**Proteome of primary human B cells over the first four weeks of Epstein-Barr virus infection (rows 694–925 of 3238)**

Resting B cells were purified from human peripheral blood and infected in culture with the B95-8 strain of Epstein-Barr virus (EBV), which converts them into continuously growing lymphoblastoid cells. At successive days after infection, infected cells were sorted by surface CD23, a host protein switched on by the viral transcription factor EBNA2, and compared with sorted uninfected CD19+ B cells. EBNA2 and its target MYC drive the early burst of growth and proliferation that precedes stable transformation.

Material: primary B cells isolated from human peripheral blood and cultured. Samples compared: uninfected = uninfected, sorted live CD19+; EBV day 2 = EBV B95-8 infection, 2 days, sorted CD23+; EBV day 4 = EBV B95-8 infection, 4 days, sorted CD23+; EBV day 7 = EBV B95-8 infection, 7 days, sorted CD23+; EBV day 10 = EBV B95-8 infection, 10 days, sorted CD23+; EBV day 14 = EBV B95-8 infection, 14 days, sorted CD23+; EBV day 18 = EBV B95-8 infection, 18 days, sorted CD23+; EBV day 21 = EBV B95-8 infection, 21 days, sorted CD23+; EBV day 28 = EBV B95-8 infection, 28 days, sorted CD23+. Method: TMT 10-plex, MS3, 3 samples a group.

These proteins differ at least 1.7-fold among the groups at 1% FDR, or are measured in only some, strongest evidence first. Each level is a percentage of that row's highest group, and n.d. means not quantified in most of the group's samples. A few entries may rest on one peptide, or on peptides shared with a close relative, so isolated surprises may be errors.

| gene | protein name | uninfected | EBV day 2 | EBV day 4 | EBV day 7 | EBV day 10 | EBV day 14 | EBV day 18 | EBV day 21 | EBV day 28 |
| --- | --- | --- | --- | --- | --- | --- | --- | --- | --- | --- |
| ALDH18A1 | Delta-1-pyrroline-5-carboxylate synthase | 32 | 61 | 92 | 94 | 90 | 100 | 93 | 97 | 92 |
| LIMD2 | LIM domain-containing protein 2 | 100 | 39 | 30 | 32 | 30 | 31 | 35 | 37 | 28 |
| ARHGAP31 | Rho GTPase-activating protein 31 | 52 | 31 | 37 | 68 | 73 | 95 | 95 | 100 | 98 |
| PPRC1 | Peroxisome proliferator-activated receptor gamma coactivator-related protein 1 | 33 | 100 | 44 | 34 | 20 | 27 | 18 | 28 | 28 |
| ITPRID2 | Protein ITPRID2 | 29 | 41 | 80 | 75 | 85 | 89 | 100 | 99 | 98 |
| RFK | Riboflavin kinase | 58 | 100 | 58 | 46 | 41 | 35 | 30 | 36 | 29 |
| GDI1 | Rab GDP dissociation inhibitor alpha | 100 | 85 | 40 | 34 | 32 | 35 | 36 | 33 | 35 |
| DPYSL2 | Dihydropyrimidinase-related protein 2 | 100 | 42 | 39 | 41 | 36 | 32 | 35 | 38 | 52 |
| PHC3 | Polyhomeotic-like protein 3 | 100 | 56 | 32 | 32 | 34 | 34 | 40 | 34 | 36 |
| STRN | Striatin | 100 | 59 | 42 | 40 | 41 | 37 | 42 | 40 | 39 |
| PKLR | Pyruvate kinase PKLR | 37 | 30 | 60 | 83 | 98 | 95 | 100 | 99 | 85 |
| EXD2 | Exonuclease 3'-5' domain-containing protein 2 | 38 | 40 | 68 | 88 | 93 | 94 | 100 | 94 | 93 |
| PRNP | Major prion protein | 100 | 100 | 32 | 30 | 30 | 36 | 23 | 20 | 18 |
| DENND4C | DENN domain-containing protein 4C | 67 | 36 | 46 | 70 | 90 | 91 | 91 | 92 | 100 |
| IPO4 | Importin-4 | 32 | 93 | 100 | 87 | 84 | 79 | 77 | 82 | 78 |
| RUFY1 | RUN and FYVE domain-containing protein 1 | 100 | 70 | 48 | 44 | 43 | 41 | 43 | 42 | 40 |
| KYNU | Kynureninase | 100 | 81 | 50 | 43 | 31 | 34 | 31 | 39 | 45 |
| LARP4 | La-related protein 4 | 15 | 100 | 61 | 45 | 44 | 45 | 40 | 46 | 41 |
| UBLCP1 | Ubiquitin-like domain-containing CTD phosphatase 1 | 100 | 67 | 37 | 36 | 37 | 38 | 35 | 39 | 39 |
| CLYBL | Citramalyl-CoA lyase, mitochondrial | 100 | 53 | 33 | 33 | 35 | 35 | 35 | 28 | 23 |
| SPINT1 | Kunitz-type protease inhibitor 1 | 18 | 25 | 94 | 96 | 100 | 89 | 70 | 76 | 85 |
| UCHL1 | Ubiquitin carboxyl-terminal hydrolase isozyme L1 | 15 | 56 | 100 | 64 | 41 | 44 | 35 | 37 | 61 |
| BLOC1S4 | Biogenesis of lysosome-related organelles complex 1 subunit 4 | 100 | 67 | 40 | 38 | 37 | 37 | 39 | 35 | 34 |
| SP140 | Nuclear body protein SP140 | 100 | 63 | 46 | 36 | 32 | 33 | 38 | 35 | 36 |
| TP53I3 | Quinone oxidoreductase PIG3 | 25 | 22 | 53 | 90 | 87 | 85 | 85 | 91 | 100 |
| RCN2 | Reticulocalbin-2 | 100 | 90 | 47 | 31 | 31 | 31 | 39 | 41 | 46 |
| ARID3B | AT-rich interactive domain-containing protein 3B | 33 | 30 | 51 | 62 | 73 | 78 | 84 | 86 | 100 |
| SRA1 | Steroid receptor RNA activator 1 | 33 | 73 | 81 | 79 | 79 | 77 | 88 | 94 | 100 |
| HSPB1 | Heat shock protein beta-1 | 22 | 20 | 43 | 83 | 95 | 100 | 81 | 82 | 78 |
| DDX21 | Nucleolar RNA helicase 2 | 26 | 100 | 79 | 56 | 44 | 35 | 32 | 35 | 34 |
| CRTAP | Cartilage-associated protein | 27 | 42 | 76 | 89 | 98 | 100 | 98 | 99 | 99 |
| CD59 | CD59 glycoprotein | 33 | 32 | 63 | 74 | 88 | 89 | 100 | 95 | 90 |
| SNX5 | Sorting nexin-5 | 100 | 66 | 53 | 46 | 43 | 38 | 40 | 39 | 37 |
| MAPK13 | Mitogen-activated protein kinase 13 | 100 | 57 | 28 | 22 | 19 | 23 | 13 | 13 | 13 |
| SACS | Sacsin | 30 | 43 | 80 | 85 | 95 | 94 | 97 | 100 | 81 |
| ABHD6 | Monoacylglycerol lipase ABHD6 | 44 | 100 | 67 | 47 | 41 | 26 | 20 | 20 | 21 |
| LMO7 | LIM domain only protein 7 | 52 | 28 | 34 | 46 | 53 | 70 | 78 | 81 | 100 |
| ZNF609 | Zinc finger protein 609 | 33 | 49 | 65 | 80 | 89 | 93 | 95 | 92 | 100 |
| FHL3 | Four and a half LIM domains protein 3 | 20 | 31 | 71 | 78 | 83 | 99 | 97 | 100 | 75 |
| NUS1 | Dehydrodolichyl diphosphate synthase complex subunit NUS1 | 23 | 68 | 83 | 86 | 92 | 92 | 90 | 100 | 82 |
| DSN1 | Kinetochore-associated protein DSN1 homolog | 100 | 55 | 46 | 41 | 41 | 37 | 39 | 38 | 37 |
| VPS13C | Intermembrane lipid transfer protein VPS13C | 100 | 60 | 38 | 37 | 38 | 40 | 40 | 39 | 38 |
| TTF2 | Transcription termination factor 2 | 28 | 83 | 100 | 86 | 74 | 72 | 64 | 75 | 70 |
| HACE1 | E3 ubiquitin-protein ligase HACE1 | 100 | 55 | 36 | 35 | 29 | 29 | 32 | 31 | 32 |
| HAT1 | Histone acetyltransferase type B catalytic subunit | 30 | 47 | 100 | 99 | 94 | 84 | 90 | 90 | 73 |
| VRK2 | Serine/threonine-protein kinase VRK2 | 31 | 87 | 100 | 90 | 77 | 79 | 75 | 95 | 87 |
| H4C1 | Histone H4 | 100 | 65 | 33 | 32 | 35 | 33 | 34 | 32 | 37 |
| CAPN2 | Calpain-2 catalytic subunit | 100 | 43 | 26 | 23 | 26 | 34 | 31 | 32 | 39 |
| SCARB1 | Scavenger receptor class B member 1 | 14 | 21 | 52 | 71 | 74 | 83 | 58 | 71 | 100 |
| POMK | Protein O-mannose kinase | 32 | 30 | 65 | 83 | 92 | 100 | 94 | 91 | 93 |
| GLYR1 | Cytokine-like nuclear factor N-PAC | 100 | 54 | 30 | 31 | 34 | 36 | 34 | 33 | 33 |
| SLC16A1 | Monocarboxylate transporter 1 | 18 | 50 | 89 | 93 | 94 | 97 | 86 | 93 | 100 |
| RUBCN | Run domain Beclin-1-interacting and cysteine-rich domain-containing protein | 100 | 55 | 41 | 35 | 33 | 31 | 34 | 30 | 34 |
| EMC3 | ER membrane protein complex subunit 3 | 37 | 48 | 77 | 79 | 89 | 92 | 97 | 93 | 100 |
| CORO1A | Coronin-1A | 100 | 59 | 42 | 41 | 38 | 36 | 39 | 35 | 37 |
| PSMB7 | Proteasome subunit beta type-7 | 27 | 74 | 98 | 100 | 86 | 94 | 81 | 86 | 83 |
| CLCC1 | Chloride channel CLIC-like protein 1 | 41 | 46 | 66 | 68 | 75 | 85 | 94 | 93 | 100 |
| FGD2 | FYVE, RhoGEF and PH domain-containing protein 2 | 100 | 65 | 47 | 44 | 45 | 37 | 40 | 35 | 34 |
| ANKRD12 | Ankyrin repeat domain-containing protein 12 | 100 | 75 | 37 | 37 | 36 | 33 | 34 | 33 | 38 |
| ORC1 | Origin recognition complex subunit 1 | 24 | 47 | 95 | 81 | 85 | 79 | 76 | 87 | 100 |
| KSR1 | Kinase suppressor of Ras 1 | 28 | 66 | 89 | 93 | 100 | 92 | 78 | 76 | 81 |
| EDEM3 | ER degradation-enhancing alpha-mannosidase-like protein 3 | 26 | 39 | 46 | 56 | 63 | 77 | 100 | 90 | 97 |
| P4HB | Protein disulfide-isomerase | 37 | 35 | 37 | 55 | 69 | 84 | 100 | 90 | 93 |
| MCM10 | Protein MCM10 homolog | 22 | 31 | 100 | 95 | 71 | 75 | 61 | 79 | 63 |
| TUBB2A | Tubulin beta-2A chain | 43 | 53 | 89 | 98 | 98 | 95 | 100 | 97 | 100 |
| PCNA | Proliferating cell nuclear antigen | 22 | 32 | 100 | 77 | 62 | 65 | 54 | 63 | 54 |
| ERLEC1 | Endoplasmic reticulum lectin 1 | 39 | 26 | 29 | 44 | 58 | 74 | 98 | 85 | 100 |
| CD151 | CD151 antigen | 26 | 86 | 100 | 81 | 67 | 63 | 48 | 51 | 60 |
| TSNAX | Translin-associated protein X | 100 | 64 | 37 | 37 | 35 | 36 | 37 | 34 | 36 |
| EPDR1 | Mammalian ependymin-related protein 1 | 19 | 40 | 50 | 68 | 75 | 82 | 79 | 87 | 100 |
| SEC11C | Signal peptidase complex catalytic subunit SEC11C | 17 | 41 | 42 | 49 | 70 | 78 | 100 | 88 | 89 |
| PROSER1 | Proline and serine-rich protein 1 | 29 | 68 | 100 | 93 | 86 | 85 | 85 | 90 | 91 |
| ZNRD2 | Protein ZNRD2 | 30 | 93 | 100 | 72 | 70 | 71 | 77 | 78 | 76 |
| TMEM43 | Transmembrane protein 43 | 100 | 65 | 36 | 34 | 38 | 39 | 39 | 39 | 37 |
| PBXIP1 | Pre-B-cell leukemia transcription factor-interacting protein 1 | 100 | 25 | 35 | 53 | 69 | 71 | 72 | 70 | 74 |
| CTNNA1 | Catenin alpha-1 | 25 | 52 | 73 | 84 | 83 | 100 | 93 | 99 | 83 |
| ECI1 | Enoyl-CoA delta isomerase 1, mitochondrial | 100 | 47 | 20 | 17 | 19 | 18 | 19 | 18 | 19 |
| ITPR1 | Inositol 1,4,5-trisphosphate-gated calcium channel ITPR1 | 100 | 57 | 42 | 42 | 40 | 41 | 39 | 36 | 37 |
| LLGL1 | Lethal(2) giant larvae protein homolog 1 | 100 | 45 | 64 | 44 | 38 | 33 | 29 | 31 | 31 |
| IRF2BP1 | Interferon regulatory factor 2-binding protein 1 | 95 | 100 | 68 | 48 | 39 | 33 | 38 | 38 | 52 |
| ALDH1A2 | Retinal dehydrogenase 2 | 51 | 30 | 34 | 51 | 67 | 81 | 100 | 97 | 94 |
| SCAF4 | SR-related and CTD-associated factor 4 | 100 | 74 | 49 | 46 | 42 | 43 | 39 | 39 | 42 |
| CSK | Tyrosine-protein kinase CSK | 100 | 75 | 55 | 48 | 47 | 43 | 47 | 42 | 38 |
| NSDHL | Sterol-4-alpha-carboxylate 3-dehydrogenase, decarboxylating | 35 | 79 | 90 | 94 | 91 | 98 | 95 | 89 | 100 |
| MOB3B | MOB kinase activator 3B | 100 | 45 | 30 | 33 | 29 | 22 | 21 | 20 | 18 |
| H1-1 | Histone H1.1 | 30 | 11 | 68 | 100 | 93 | 82 | 77 | 66 | 39 |
| DERPC | Decreased expression in renal and prostate cancer protein | 100 | 75 | 43 | 34 | 36 | 29 | 39 | 34 | 34 |
| ACADS | Short-chain specific acyl-CoA dehydrogenase, mitochondrial | 72 | 37 | 36 | 46 | 69 | 77 | 100 | 96 | 98 |
| RASA3 | Ras GTPase-activating protein 3 | 100 | 39 | 30 | 27 | 24 | 21 | 23 | 23 | 28 |
| GRK6 | G protein-coupled receptor kinase 6 | 100 | 57 | 48 | 45 | 44 | 38 | 44 | 40 | 35 |
| TTI2 | TELO2-interacting protein 2 | 32 | 61 | 100 | 91 | 79 | 74 | 70 | 74 | 69 |
| LY9 | T-lymphocyte surface antigen Ly-9 | 100 | 68 | 39 | 34 | 35 | 28 | 25 | 23 | 24 |
| RFX5 | DNA-binding protein RFX5 | 100 | 59 | 39 | 42 | 43 | 41 | 43 | 40 | 43 |
| SLC38A1 | Sodium-coupled neutral amino acid symporter 1 | 21 | 83 | 100 | 89 | 79 | 90 | 70 | 80 | 86 |
| IFIT2 | Interferon-induced protein with tetratricopeptide repeats 2 | 25 | 98 | 100 | 81 | 77 | 69 | 72 | 66 | 68 |
| TFDP1 | Transcription factor Dp-1 | 28 | 52 | 100 | 91 | 83 | 79 | 70 | 84 | 72 |
| FNDC3B | Fibronectin type III domain-containing protein 3B | 13 | 21 | 24 | 34 | 38 | 53 | 81 | 87 | 100 |
| LIMA1 | LIM domain and actin-binding protein 1 | 32 | 25 | 60 | 63 | 73 | 78 | 80 | 85 | 100 |
| CDK4 | Cyclin-dependent kinase 4 | 28 | 99 | 95 | 78 | 72 | 79 | 67 | 83 | 100 |
| CENPL | Centromere protein L | 21 | 22 | 73 | 85 | 96 | 94 | 100 | 96 | 76 |
| IKBIP | Inhibitor of nuclear factor kappa-B kinase-interacting protein | 30 | 100 | 100 | 76 | 73 | 76 | 74 | 74 | 81 |
| RASSF2 | Ras association domain-containing protein 2 | 100 | 76 | 58 | 54 | 51 | 46 | 43 | 41 | 39 |
| VEZF1 | Vascular endothelial zinc finger 1 | 100 | 53 | 29 | 30 | 30 | 30 | 33 | 29 | 32 |
| C15orf39 | Uncharacterized protein C15orf39 | 30 | 34 | 68 | 70 | 80 | 89 | 96 | 88 | 100 |
| ATP1A1 | Sodium/potassium-transporting ATPase subunit alpha-1 | 36 | 51 | 76 | 75 | 76 | 79 | 78 | 87 | 100 |
| HBP1 | HMG box-containing protein 1 | 100 | 17 | 15 | 20 | 24 | 20 | 28 | 18 | 21 |
| PITPNM1 | Membrane-associated phosphatidylinositol transfer protein 1 | 100 | 67 | 33 | 30 | 31 | 31 | 30 | 32 | 34 |
| ADD2 | Beta-adducin | 100 | 44 | 49 | 57 | 53 | 47 | 43 | 38 | 20 |
| SP110 | Sp110 nuclear body protein | 100 | 81 | 52 | 42 | 34 | 35 | 35 | 34 | 34 |
| ARL8A | ADP-ribosylation factor-like protein 8A | 100 | 72 | 37 | 28 | 27 | 29 | 32 | 34 | 38 |
| RP2 | Protein XRP2 | 100 | 76 | 51 | 39 | 37 | 33 | 30 | 28 | 30 |
| TPP1 | Tripeptidyl-peptidase 1 | 100 | 52 | 22 | 25 | 28 | 29 | 30 | 27 | 28 |
| RPS6KA3 | Ribosomal protein S6 kinase alpha-3 | 100 | 74 | 50 | 48 | 45 | 41 | 38 | 36 | 36 |
| MIS18BP1 | Mis18-binding protein 1 | 26 | 24 | 100 | 75 | 60 | 52 | 48 | 57 | 50 |
| GALNT6 | Polypeptide N-acetylgalactosaminyltransferase 6 | 37 | 29 | 52 | 77 | 76 | 92 | 88 | 96 | 100 |
| RXRA | Retinoic acid receptor RXR-alpha | 32 | 18 | 29 | 38 | 67 | 68 | 72 | 82 | 100 |
| SLC25A13 | Electrogenic aspartate/glutamate antiporter SLC25A13, mitochondrial | 35 | 52 | 75 | 69 | 83 | 86 | 94 | 94 | 100 |
| METTL17 | Ribosome assembly protein METTL17, mitochondrial | 25 | 34 | 73 | 85 | 91 | 89 | 100 | 69 | 76 |
| PLEC | Plectin | 100 | 57 | 33 | 37 | 39 | 37 | 39 | 40 | 39 |
| CDK14 | Cyclin-dependent kinase 14 | 100 | 79 | 36 | 38 | 34 | 32 | 28 | 28 | 32 |
| PDLIM1 | PDZ and LIM domain protein 1 | 57 | 33 | 65 | 95 | 100 | 96 | 94 | 88 | 85 |
| NSMCE1 | Non-structural maintenance of chromosomes element 1 homolog | 100 | 44 | 37 | 46 | 54 | 53 | 57 | 57 | 56 |
| PHF19 | PHD finger protein 19 | 14 | 41 | 100 | 79 | 76 | 71 | 67 | 88 | 95 |
| RBL1 | Retinoblastoma-like protein 1 | 19 | 46 | 100 | 72 | 67 | 55 | 53 | 65 | 50 |
| COQ8A | Atypical kinase COQ8A, mitochondrial | 100 | 73 | 42 | 37 | 34 | 32 | 30 | 27 | 24 |
| CTPS2 | CTP synthase 2 | 64 | 40 | 47 | 68 | 76 | 86 | 100 | 100 | 96 |
| ING2 | Inhibitor of growth protein 2 | 20 | 27 | 90 | 97 | 100 | 89 | 74 | 75 | 68 |
| CYBC1 | Cytochrome b-245 chaperone 1 | 100 | 47 | 29 | 29 | 31 | 32 | 37 | 34 | 36 |
| DYNLT3 | Dynein light chain Tctex-type 3 | 100 | 59 | 37 | 32 | 30 | 32 | 31 | 32 | 36 |
| DNMT1 | DNA (cytosine-5)-methyltransferase 1 | 31 | 56 | 100 | 78 | 69 | 59 | 57 | 70 | 77 |
| HASPIN | Serine/threonine-protein kinase haspin | 22 | 38 | 100 | 88 | 89 | 80 | 81 | 96 | 82 |
| CLPX | ATP-dependent clpX-like chaperone, mitochondrial | 37 | 73 | 100 | 86 | 91 | 81 | 78 | 84 | 90 |
| BACH1 | Transcription regulator protein BACH1 | 100 | 63 | 40 | 33 | 37 | 33 | 33 | 28 | 30 |
| DOCK7 | Dedicator of cytokinesis protein 7 | 39 | 58 | 82 | 82 | 87 | 92 | 97 | 100 | 100 |
| CUEDC2 | CUE domain-containing protein 2 | 28 | 50 | 100 | 88 | 81 | 83 | 69 | 81 | 79 |
| SNX6 | Sorting nexin-6 | 100 | 70 | 55 | 51 | 50 | 46 | 47 | 45 | 43 |
| ALAD | Delta-aminolevulinic acid dehydratase | 100 | 51 | 31 | 28 | 36 | 34 | 38 | 33 | 35 |
| CENPB | Major centromere autoantigen B | 100 | 55 | 41 | 40 | 38 | 35 | 38 | 37 | 38 |
| JPT1 | Jupiter microtubule associated homolog 1 | 32 | 46 | 92 | 100 | 99 | 96 | 95 | 95 | 89 |
| LANCL1 | Glutathione S-transferase LANCL1 | 100 | 51 | 40 | 42 | 46 | 45 | 49 | 43 | 44 |
| PDXDC1 | Pyridoxal-dependent decarboxylase domain-containing protein 1 | 41 | 61 | 81 | 86 | 90 | 94 | 97 | 100 | 89 |
| ACO2 | Aconitate hydratase, mitochondrial | 100 | 64 | 41 | 37 | 37 | 37 | 42 | 37 | 41 |
| KAT6A | Histone acetyltransferase KAT6A | 100 | 82 | 50 | 43 | 41 | 41 | 40 | 41 | 38 |
| RP9 | Retinitis pigmentosa 9 protein | 100 | 82 | 68 | 58 | 52 | 42 | 37 | 39 | 39 |
| PTDSS1 | Phosphatidylserine synthase 1 | 100 | 67 | 25 | 22 | 29 | 32 | 28 | 26 | 41 |
| SARAF | Store-operated calcium entry-associated regulatory factor | 100 | 38 | 26 | 32 | 32 | 33 | 27 | 30 | 24 |
| ZSCAN26 | Zinc finger and SCAN domain-containing protein 26 | 100 | 57 | 32 | 35 | 35 | 33 | 35 | 35 | 35 |
| DSTN | Destrin | 49 | 34 | 54 | 67 | 73 | 85 | 92 | 95 | 100 |
| RFC3 | Replication factor C subunit 3 | 43 | 37 | 99 | 100 | 92 | 89 | 88 | 87 | 85 |
| PANK3 | Pantothenate kinase 3 | 22 | 100 | 49 | 42 | 41 | 46 | 37 | 43 | 45 |
| LZTFL1 | Leucine zipper transcription factor-like protein 1 | 100 | 62 | 40 | 38 | 37 | 35 | 36 | 30 | 27 |
| CRELD1 | Protein disulfide isomerase CRELD1 | 38 | 44 | 45 | 53 | 70 | 78 | 100 | 92 | 100 |
| BSG | Basigin | 22 | 41 | 58 | 69 | 68 | 82 | 74 | 91 | 100 |
| TAF4 | Transcription initiation factor TFIID subunit 4 | 100 | 70 | 51 | 50 | 46 | 45 | 44 | 44 | 47 |
| SERPINB8 | Serpin B8 | 100 | 60 | 40 | 39 | 38 | 39 | 41 | 40 | 35 |
| PIK3AP1 | Phosphoinositide 3-kinase adapter protein 1 | 76 | 100 | 81 | 69 | 63 | 51 | 45 | 35 | 34 |
| H1-5 | Histone H1.5 | 100 | 50 | 26 | 26 | 28 | 30 | 31 | 31 | 34 |
| KIF14 | Kinesin-like protein KIF14 | 8 | 13 | 87 | 100 | 97 | 82 | 71 | 79 | 98 |
| CNDP2 | Cytosolic non-specific dipeptidase | 100 | 73 | 48 | 42 | 42 | 39 | 43 | 41 | 40 |
| SFXN3 | Sideroflexin-3 | 100 | 48 | 25 | 20 | 26 | 33 | 31 | 32 | 33 |
| CRYZ | Quinone oxidoreductase | 100 | 52 | 31 | 32 | 35 | 42 | 48 | 49 | 62 |
| TTC7A | Tetratricopeptide repeat protein 7A | 100 | 66 | 44 | 40 | 37 | 38 | 41 | 42 | 44 |
| TLR10 | Toll-like receptor 10 | 26 | 100 | 48 | 48 | 34 | 46 | 32 | 32 | 35 |
| GBP1 | Guanylate-binding protein 1 | 36 | 45 | 82 | 95 | 100 | 89 | 85 | 86 | 78 |
| TAPT1 | Transmembrane anterior posterior transformation protein 1 homolog | 100 | 59 | 39 | 35 | 34 | 34 | 39 | 33 | 32 |
| ZBTB14 | Zinc finger and BTB domain-containing protein 14 | 100 | 51 | 34 | 34 | 35 | 32 | 36 | 35 | 35 |
| NME2 | Nucleoside diphosphate kinase B | 43 | 75 | 99 | 97 | 98 | 94 | 97 | 100 | 97 |
| PRIM2 | DNA primase large subunit | 20 | 31 | 99 | 100 | 84 | 79 | 66 | 74 | 75 |
| SEPHS2 | Selenide, water dikinase 2 | 100 | 77 | 54 | 44 | 43 | 40 | 42 | 38 | 41 |
| PHGDH | D-3-phosphoglycerate dehydrogenase | 16 | 32 | 80 | 90 | 82 | 73 | 78 | 100 | 77 |
| ZNF581 | Zinc finger protein 581 | 100 | 64 | 42 | 38 | 37 | 39 | 35 | 39 | 37 |
| FCRLA | Fc receptor-like A | 33 | 31 | 46 | 77 | 98 | 100 | 94 | 94 | 82 |
| HMGN5 | High mobility group nucleosome-binding domain-containing protein 5 | 39 | 31 | 36 | 71 | 90 | 89 | 93 | 98 | 100 |
| PKM | Pyruvate kinase PKM | 41 | 37 | 62 | 77 | 82 | 92 | 100 | 88 | 94 |
| TBCE | Tubulin-specific chaperone E | 39 | 57 | 89 | 97 | 100 | 96 | 96 | 93 | 95 |
| FAM136A | Protein FAM136A | 39 | 60 | 93 | 100 | 91 | 92 | 92 | 83 | 80 |
| HOMER1 | Homer protein homolog 1 | 34 | 80 | 95 | 89 | 100 | 94 | 90 | 91 | 75 |
| BLOC1S6 | Biogenesis of lysosome-related organelles complex 1 subunit 6 | 100 | 65 | 39 | 39 | 37 | 38 | 38 | 37 | 33 |
| CUTC | Copper homeostasis protein cutC homolog | 100 | 56 | 33 | 27 | 28 | 25 | 25 | 25 | 27 |
| BANP | Protein BANP | 100 | 61 | 47 | 45 | 46 | 42 | 45 | 42 | 47 |
| ABCB1 | ATP-dependent translocase ABCB1 | 100 | 47 | 28 | 28 | 25 | 26 | 21 | 18 | 18 |
| ZNF574 | Zinc finger protein 574 | 100 | 78 | 50 | 50 | 48 | 45 | 45 | 45 | 42 |
| CYFIP2 | Cytoplasmic FMR1-interacting protein 2 | 100 | 69 | 48 | 43 | 44 | 41 | 41 | 38 | 36 |
| RASA2 | Ras GTPase-activating protein 2 | 100 | 72 | 58 | 50 | 47 | 46 | 44 | 41 | 38 |
| GFER | FAD-linked sulfhydryl oxidase ALR | 100 | 66 | 37 | 34 | 32 | 32 | 36 | 37 | 36 |
| SIL1 | Nucleotide exchange factor SIL1 | 18 | 39 | 51 | 58 | 69 | 71 | 93 | 80 | 100 |
| UBE2I | SUMO-conjugating enzyme UBC9 | 100 | 59 | 37 | 40 | 38 | 36 | 37 | 36 | 34 |
| GLMN | Glomulin | 39 | 55 | 94 | 100 | 100 | 94 | 94 | 100 | 96 |
| TUBB6 | Tubulin beta-6 chain | 41 | 54 | 91 | 100 | 94 | 98 | 92 | 89 | 97 |
| ITGAM | Integrin alpha-M | 100 | 32 | 17 | 18 | 22 | 29 | 40 | 44 | 59 |
| XXYLT1 | Xyloside xylosyltransferase 1 | 28 | 52 | 91 | 90 | 91 | 81 | 75 | 100 | 92 |
| PRKCE | Protein kinase C epsilon type | 100 | 59 | 41 | 42 | 46 | 42 | 43 | 40 | 33 |
| HSDL1 | Inactive hydroxysteroid dehydrogenase-like protein 1 | 100 | 72 | 36 | 31 | 33 | 34 | 35 | 32 | 35 |
| RBM47 | RNA-binding protein 47 | 19 | 29 | 44 | 54 | 64 | 77 | 88 | 100 | 78 |
| SNX29 | Sorting nexin-29 | 100 | 62 | 43 | 41 | 40 | 41 | 42 | 44 | 50 |
| MYO1B | Unconventional myosin-Ib | 100 | 59 | 39 | 32 | 24 | 25 | 20 | 22 | 22 |
| ILVBL | 2-hydroxyacyl-CoA lyase 2 | 36 | 42 | 69 | 79 | 89 | 87 | 90 | 89 | 100 |
| EHHADH | Peroxisomal bifunctional enzyme | 44 | 30 | 53 | 73 | 81 | 96 | 98 | 95 | 100 |
| PAWR | PRKC apoptosis WT1 regulator protein | 78 | 100 | 72 | 63 | 52 | 41 | 38 | 38 | 38 |
| CDC6 | Cell division control protein 6 homolog | 9 | 46 | 100 | 67 | 61 | 56 | 44 | 60 | 52 |
| ARHGAP35 | Rho GTPase-activating protein 35 | 41 | 49 | 75 | 88 | 88 | 91 | 91 | 91 | 100 |
| RIPOR1 | Rho family-interacting cell polarization regulator 1 | 100 | 44 | 39 | 35 | 33 | 31 | 36 | 32 | 34 |
| TNIP2 | TNFAIP3-interacting protein 2 | 100 | 83 | 52 | 49 | 46 | 44 | 45 | 44 | 41 |
| FASTKD1 | FAST kinase domain-containing protein 1, mitochondrial | 27 | 56 | 100 | 89 | 93 | 89 | 87 | 84 | 83 |
| MAGED1 | Melanoma-associated antigen D1 | 22 | 68 | 56 | 60 | 71 | 94 | 78 | 94 | 100 |
| CXXC5 | CXXC-type zinc finger protein 5 | 100 | 65 | 35 | 34 | 33 | 33 | 30 | 31 | 27 |
| AIF1 | Allograft inflammatory factor 1 | 11 | 15 | 75 | 89 | 98 | 100 | 79 | 70 | 67 |
| SIN3A | Paired amphipathic helix protein Sin3a | 100 | 67 | 46 | 44 | 46 | 45 | 44 | 41 | 44 |
| ZHX2 | Zinc fingers and homeoboxes protein 2 | 100 | 68 | 57 | 58 | 53 | 44 | 43 | 41 | 36 |
| TRIP10 | Cdc42-interacting protein 4 | 31 | 33 | 51 | 58 | 62 | 83 | 85 | 83 | 100 |
| YBX3 | Y-box-binding protein 3 | 28 | 100 | 93 | 68 | 63 | 62 | 51 | 65 | 53 |
| H2AC21 | Histone H2A type 2-B | 100 | 61 | 27 | 26 | 29 | 24 | 29 | 24 | 27 |
| HERC5 | E3 ISG15--protein ligase HERC5 | 30 | 78 | 100 | 82 | 89 | 81 | 82 | 83 | 89 |
| FAM32A | Protein FAM32A | 100 | 93 | 51 | 48 | 45 | 39 | 39 | 42 | 34 |
| IFNGR1 | Interferon gamma receptor 1 | 52 | 100 | 77 | 55 | 40 | 43 | 34 | 42 | 42 |
| IKZF2 | Zinc finger protein Helios | 31 | 100 | 81 | 71 | 69 | 79 | 78 | 76 | 84 |
| RABGAP1L | Rab GTPase-activating protein 1-like | 100 | 57 | 40 | 43 | 48 | 44 | 49 | 47 | 46 |
| ALDH7A1 | Alpha-aminoadipic semialdehyde dehydrogenase | 49 | 27 | 62 | 84 | 100 | 88 | 90 | 79 | 96 |
| PIKFYVE | 1-phosphatidylinositol 3-phosphate 5-kinase | 100 | 92 | 52 | 42 | 43 | 42 | 44 | 43 | 47 |
| IMPA2 | Inositol monophosphatase 2 | 23 | 22 | 88 | 100 | 92 | 85 | 84 | 75 | 64 |
| DNAAF5 | Dynein axonemal assembly factor 5 | 35 | 65 | 100 | 99 | 92 | 92 | 83 | 82 | 79 |
| TTC39C | Tetratricopeptide repeat protein 39C | 53 | 38 | 62 | 85 | 100 | 95 | 87 | 87 | 81 |
| EIF4G1 | Eukaryotic translation initiation factor 4 gamma 1 | 37 | 87 | 100 | 83 | 76 | 80 | 71 | 79 | 74 |
| TBCD | Tubulin-specific chaperone D | 38 | 53 | 98 | 97 | 99 | 100 | 99 | 94 | 94 |
| IFRD1 | Interferon-related developmental regulator 1 | 100 | 46 | 26 | 29 | 23 | 24 | 25 | 25 | 34 |
| CYTH1 | Cytohesin-1 | 61 | 29 | 50 | 56 | 70 | 72 | 86 | 80 | 100 |
| LARP1 | La-related protein 1 | 38 | 84 | 100 | 84 | 81 | 77 | 77 | 77 | 74 |
| ZNF827 | Zinc finger protein 827 | 45 | 38 | 46 | 84 | 73 | 100 | 84 | 97 | 98 |
| PDSS2 | All trans-polyprenyl-diphosphate synthase PDSS2 | 35 | 47 | 75 | 79 | 86 | 86 | 91 | 90 | 100 |
| BLOC1S3 | Biogenesis of lysosome-related organelles complex 1 subunit 3 | 100 | 64 | 39 | 42 | 41 | 40 | 41 | 41 | 40 |
| IBA57 | Iron-sulfur cluster assembly factor IBA57, mitochondrial | 100 | 51 | 35 | 32 | 31 | 32 | 34 | 29 | 29 |
| GDE1 | Glycerophosphodiester phosphodiesterase 1 | 43 | 41 | 51 | 59 | 73 | 81 | 85 | 91 | 100 |